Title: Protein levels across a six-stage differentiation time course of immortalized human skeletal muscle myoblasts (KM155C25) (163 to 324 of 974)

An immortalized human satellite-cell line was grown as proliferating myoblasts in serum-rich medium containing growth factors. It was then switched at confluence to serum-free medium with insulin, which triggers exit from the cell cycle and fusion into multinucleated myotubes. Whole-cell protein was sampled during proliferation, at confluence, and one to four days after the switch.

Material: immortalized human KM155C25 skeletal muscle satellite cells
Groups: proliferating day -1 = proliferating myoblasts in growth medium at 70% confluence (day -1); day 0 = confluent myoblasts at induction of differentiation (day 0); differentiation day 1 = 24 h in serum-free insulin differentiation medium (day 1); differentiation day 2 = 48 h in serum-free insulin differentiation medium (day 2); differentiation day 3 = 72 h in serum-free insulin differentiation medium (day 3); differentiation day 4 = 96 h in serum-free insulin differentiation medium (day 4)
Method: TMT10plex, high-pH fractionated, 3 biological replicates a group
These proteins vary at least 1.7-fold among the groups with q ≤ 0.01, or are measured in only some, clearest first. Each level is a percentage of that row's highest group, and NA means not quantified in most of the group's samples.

gene,protein_name,proliferating day -1,day 0,differentiation day 1,differentiation day 2,differentiation day 3,differentiation day 4
PLPP3,Phospholipid phosphatase 3,71,100,36,48,50,56
JPH2,Junctophilin-2,34,38,43,42,73,100
PPFIA4,Liprin-alpha-4,30,36,53,61,80,100
RASSF4,Ras association domain-containing protein 4,32,39,55,65,100,95
SIRT2,NAD-dependent protein deacetylase sirtuin-2,32,34,51,75,99,100
SYNPO2,Synaptopodin-2,33,38,49,54,89,100
MACROD1,ADP-ribose glycohydrolase MACROD1,34,41,48,55,79,100
AGRN,Agrin,34,37,39,44,69,100
C1orf198,Uncharacterized protein C1orf198,34,37,42,50,82,100
ARHGEF37,Rho guanine nucleotide exchange factor 37,29,35,43,52,84,100
GOLIM4,Golgi integral membrane protein 4,100,89,50,59,69,80
CADM3,Cell adhesion molecule 3,44,48,100,72,56,57
SYNGR2,Synaptogyrin-2,32,35,43,45,81,100
SYAP1,Synapse-associated protein 1,100,96,47,56,70,74
GRN,Progranulin,44,47,100,85,71,60
MYL5,Myosin light chain 5,31,35,35,40,72,100
PID1,"PTB-containing, cubilin and LRP1-interacting protein",100,77,69,58,40,33
PPP1R12B,Protein phosphatase 1 regulatory subunit 12B,33,39,47,49,83,100
NPTX2,Neuronal pentraxin-2,100,100,38,37,36,38
SDC4,Syndecan-4,92,100,42,59,42,37
TPM3,Tropomyosin alpha-3 chain,40,41,35,46,84,100
NDRG2,Protein NDRG2,34,35,76,100,99,95
ANKRD1,Ankyrin repeat domain-containing protein 1,40,37,34,54,100,100
PARP9,Protein mono-ADP-ribosyltransferase PARP9,34,41,43,49,69,100
FAR1,Fatty acyl-CoA reductase 1,66,63,43,51,75,100
ITM2C,Integral membrane protein 2C,35,51,54,54,84,100
SHCBP1,SHC SH2 domain-binding protein 1,100,85,44,34,34,35
HAUS8,HAUS augmin-like complex subunit 8,100,77,51,48,34,35
SORBS1,Sorbin and SH3 domain-containing protein 1,37,47,57,50,77,100
BIN1,Myc box-dependent-interacting protein 1,36,41,45,45,81,100
CCBE1,Collagen and calcium-binding EGF domain-containing protein 1,100,72,37,40,41,37
SORBS2,Sorbin and SH3 domain-containing protein 2,35,40,41,37,67,100
NDC80,Kinetochore protein NDC80 homolog,100,90,59,49,34,33
STK17B,Serine/threonine-protein kinase 17B,100,84,42,54,62,57
GLIPR1,Glioma pathogenesis-related protein 1,100,78,67,67,43,33
DMPK,Myotonin-protein kinase,35,45,49,52,76,100
INCENP,Inner centromere protein,100,78,41,40,39,36
MEA1,Male-enhanced antigen 1,100,77,39,46,46,44
PLA2G15,Lysosomal phospholipase A and acyltransferase,51,53,49,41,66,100
PBXIP1,Pre-B-cell leukemia transcription factor-interacting protein 1,40,50,100,84,81,98
SYNC,Syncoilin,36,45,42,46,75,100
SPC25,Kinetochore protein Spc25,100,99,69,60,39,33
LTBP2,Latent-transforming growth factor beta-binding protein 2,100,85,47,46,63,86
NUSAP1,Nucleolar and spindle-associated protein 1,100,81,48,38,36,39
KNL1,Outer kinetochore KNL1 complex subunit KNL1,100,84,48,40,37,36
DGAT1,Diacylglycerol O-acyltransferase 1,36,61,48,56,77,100
DLGAP5,Disks large-associated protein 5,100,81,42,33,29,31
CDK1,Cyclin-dependent kinase 1,100,86,66,52,34,34
POLA2,DNA polymerase alpha subunit B,100,83,48,47,41,36
NAV3,Neuron navigator 3,100,61,46,50,65,82
PRIM1,DNA primase small subunit,100,77,54,52,37,35
CRIP1,Cysteine-rich protein 1,39,35,38,44,84,100
KIF4A,Chromosome-associated kinesin KIF4A,100,89,52,44,35,34
KNSTRN,Small kinetochore-associated protein,100,80,44,37,39,45
CHAF1B,Chromatin assembly factor 1 subunit B,100,90,61,49,35,35
UAP1,UDP-N-acetylhexosamine pyrophosphorylase,100,82,53,50,40,36
MAP3K7CL,MAP3K7 C-terminal-like protein,41,44,38,41,69,100
CAND2,Cullin-associated NEDD8-dissociated protein 2,36,40,45,53,91,100
GFPT2,Glutamine--fructose-6-phosphate aminotransferase [isomerizing] 2,100,96,61,60,41,36
KIF11,Kinesin-like protein KIF11,100,79,43,37,39,39
PLAU,Urokinase-type plasminogen activator,100,81,39,35,41,40
FADS1,Acyl-CoA (8-3)-desaturase,74,60,43,45,72,100
DHCR24,Delta(24)-sterol reductase,53,51,42,42,65,100
NCAPG,Condensin complex subunit 3,100,89,64,60,41,36
MAN1A1,"Mannosyl-oligosaccharide 1,2-alpha-mannosidase IA",100,87,47,45,39,36
ASNS,Asparagine synthetase [glutamine-hydrolyzing],79,70,52,49,74,100
NUF2,Kinetochore protein Nuf2,100,100,67,56,39,35
KPNA2,Importin subunit alpha-1,100,79,45,45,41,38
CORO6,Coronin-6,38,47,68,70,91,100
GINS4,DNA replication complex GINS protein SLD5,100,88,60,54,38,35
ABLIM1,Actin-binding LIM protein 1,38,49,47,50,90,100
AKR1C1,Aldo-keto reductase family 1 member C1,48,50,100,83,63,56
TRIM55,Tripartite motif-containing protein 55,42,44,38,43,77,100
RPL35,Large ribosomal subunit protein uL29,100,52,63,73,45,36
CRYBG1,Beta/gamma crystallin domain-containing protein 1,100,93,65,60,43,36
MCAM,Cell surface glycoprotein MUC18,38,41,49,51,86,100
MAPK8IP3,C-Jun-amino-terminal kinase-interacting protein 3,38,47,48,51,85,100
TPM4,Tropomyosin alpha-4 chain,100,80,77,68,40,37
RAB3B,Ras-related protein Rab-3B,100,83,46,46,41,39
ALDH1B1,"Aldehyde dehydrogenase X, mitochondrial",38,41,62,66,90,100
WDHD1,WD repeat and HMG-box DNA-binding protein 1,100,84,52,49,40,37
SLC29A1,Equilibrative nucleoside transporter 1,39,39,68,100,74,57
PREPL,Prolyl endopeptidase-like,38,41,40,54,96,100
ASAH1,Acid ceramidase,39,43,70,69,89,100
MVD,Diphosphomevalonate decarboxylase,47,44,44,41,69,100
EHBP1L1,EH domain-binding protein 1-like protein 1,39,43,47,48,77,100
ALPK3,Alpha-protein kinase 3,38,42,56,62,78,100
ADAMTS5,A disintegrin and metalloproteinase with thrombospondin motifs 5,37,48,55,64,89,100
AURKB,Aurora kinase B,100,72,49,42,39,36
PPM1H,Protein phosphatase 1H,39,41,88,80,91,100
LGMN,Legumain,40,44,81,100,76,69
GYS1,"Glycogen [starch] synthase, muscle",39,47,45,51,84,100
SKA1,SKA complex subunit 1,100,84,48,42,44,33
CGNL1,Cingulin-like protein 1,46,57,100,73,50,55
CBSL,Cystathionine beta-synthase-like protein (EC 4.2.1.22) (Beta-thionase) (Serine sulfhydrase),80,75,51,49,70,100
SLC1A4,Neutral amino acid transporter A,43,46,40,47,89,100
TMEM86A,Lysoplasmalogenase TMEM86A,39,55,85,100,77,64
PROB1,Proline-rich basic protein 1,39,43,49,50,83,100
FRY,Protein furry homolog,40,48,54,61,85,100
IGFBP7,Insulin-like growth factor-binding protein 7,100,86,43,42,51,61
SLC1A3,Excitatory amino acid transporter 1,64,77,100,70,38,39
HMGN5,High mobility group nucleosome-binding domain-containing protein 5,39,82,68,63,85,100
REPIN1,DNA-binding protein REPIN1,50,52,100,83,70,62
TRIM72,Tripartite motif-containing protein 72,41,44,60,55,77,100
FANCI,Fanconi anemia group I protein,100,95,52,44,35,34
SOAT1,Sterol O-acyltransferase 1,97,100,79,71,47,39
DCBLD2,"Discoidin, CUB and LCCL domain-containing protein 2",100,83,56,54,40,38
MEF2C,Myocyte-specific enhancer factor 2C,38,46,47,81,100,95
BGLAP,Osteocalcin,40,46,49,48,83,100
KIF20A,Kinesin-like protein KIF20A,100,85,48,41,40,42
FASN,Fatty acid synthase,55,51,47,44,74,100
ZNF556,Zinc finger protein 556,37,51,87,86,100,88
GREM1,Gremlin-1,100,71,49,45,38,38
SVIL,Supervillin,44,43,41,41,75,100
MX1,Interferon-induced GTP-binding protein Mx1,37,41,42,40,58,100
RPL13,Large ribosomal subunit protein eL13,100,52,66,72,47,41
HMGN1,Non-histone chromosomal protein HMG-14,100,61,98,86,52,42
PTPN21,Tyrosine-protein phosphatase non-receptor type 21,49,55,41,45,76,100
PLCD4,"1-phosphatidylinositol 4,5-bisphosphate phosphodiesterase delta-4",41,51,56,59,81,100
AK1,Adenylate kinase isoenzyme 1,41,41,49,50,81,100
FOSL1,Fos-related antigen 1,100,68,35,33,30,31
FAM3C,Protein FAM3C,100,86,52,66,75,84
PDLIM3,PDZ and LIM domain protein 3,41,45,57,55,78,100
CEP55,Centrosomal protein of 55 kDa,100,86,56,44,40,40
SMC2,Structural maintenance of chromosomes protein 2,100,92,66,58,44,40
CENPF,Centromere protein F,100,78,46,37,37,35
CAP2,Adenylyl cyclase-associated protein 2,41,47,60,69,90,100
B4GALT1,"Beta-1,4-galactosyltransferase 1",100,93,44,52,59,55
ARVCF,Splicing regulator ARVCF,41,52,80,82,90,100
HSPB8,Heat shock protein beta-8,41,43,45,50,86,100
FITM1,Fat storage-inducing transmembrane protein 1,38,40,56,60,90,100
SELENOS,Selenoprotein S,100,85,51,52,44,41
IQGAP3,Ras GTPase-activating-like protein IQGAP3,100,95,64,58,43,40
JAG1,Protein jagged-1,43,33,34,64,100,79
NSD2,Histone-lysine N-methyltransferase NSD2,100,84,50,44,39,39
UAP1L1,UDP-N-acetylhexosamine pyrophosphorylase-like protein 1,44,47,100,86,82,87
PPP2R1B,Serine/threonine-protein phosphatase 2A 65 kDa regulatory subunit A beta isoform,100,87,50,54,46,42
SLC20A1,Sodium-dependent phosphate transporter 1,100,75,50,46,42,45
CENPH,Centromere protein H,100,100,59,55,46,41
CASP9,Caspase-9,41,43,58,77,100,88
DNMT1,DNA (cytosine-5)-methyltransferase 1,100,85,46,51,54,54
CYP51A1,Lanosterol 14-alpha demethylase,100,90,52,66,75,85
NFIX,Nuclear factor 1 X-type,46,58,100,93,87,89
SLBP,Histone RNA hairpin-binding protein,100,84,50,44,42,40
DHCR7,7-dehydrocholesterol reductase,52,47,48,45,68,100
BCL6,B-cell lymphoma 6 protein,53,61,100,87,71,59
SHF,SH2 domain-containing adapter protein F,42,49,40,61,100,99
ZFP36L1,mRNA decay activator protein ZFP36L1,100,66,49,54,46,44
SPRY2,Protein sprouty homolog 2,37,51,61,56,87,100
EIF4H,Eukaryotic translation initiation factor 4H,100,59,78,74,54,41
NEURL2,Neuralized-like protein 2,41,47,64,71,84,100
IDH2,"Isocitrate dehydrogenase [NADP], mitochondrial",42,49,65,63,82,100
TARS3,"Threonine--tRNA ligase 2, cytoplasmic",42,47,55,61,86,100
CD59,CD59 glycoprotein,100,53,79,73,42,38
FAM107B,Protein FAM107B,53,62,100,95,74,64
MLLT3,Protein AF-9,46,61,100,77,72,73
NCAPH,Condensin complex subunit 2,100,94,67,60,46,42
OLFML3,Olfactomedin-like protein 3,88,97,57,51,97,100
PACS2,Phosphofurin acidic cluster sorting protein 2,41,43,50,58,90,100
SPARC,SPARC,45,62,67,58,81,100
MELK,Maternal embryonic leucine zipper kinase,100,92,47,49,44,40
DTX3L,E3 ubiquitin-protein ligase DTX3L,42,53,51,52,70,100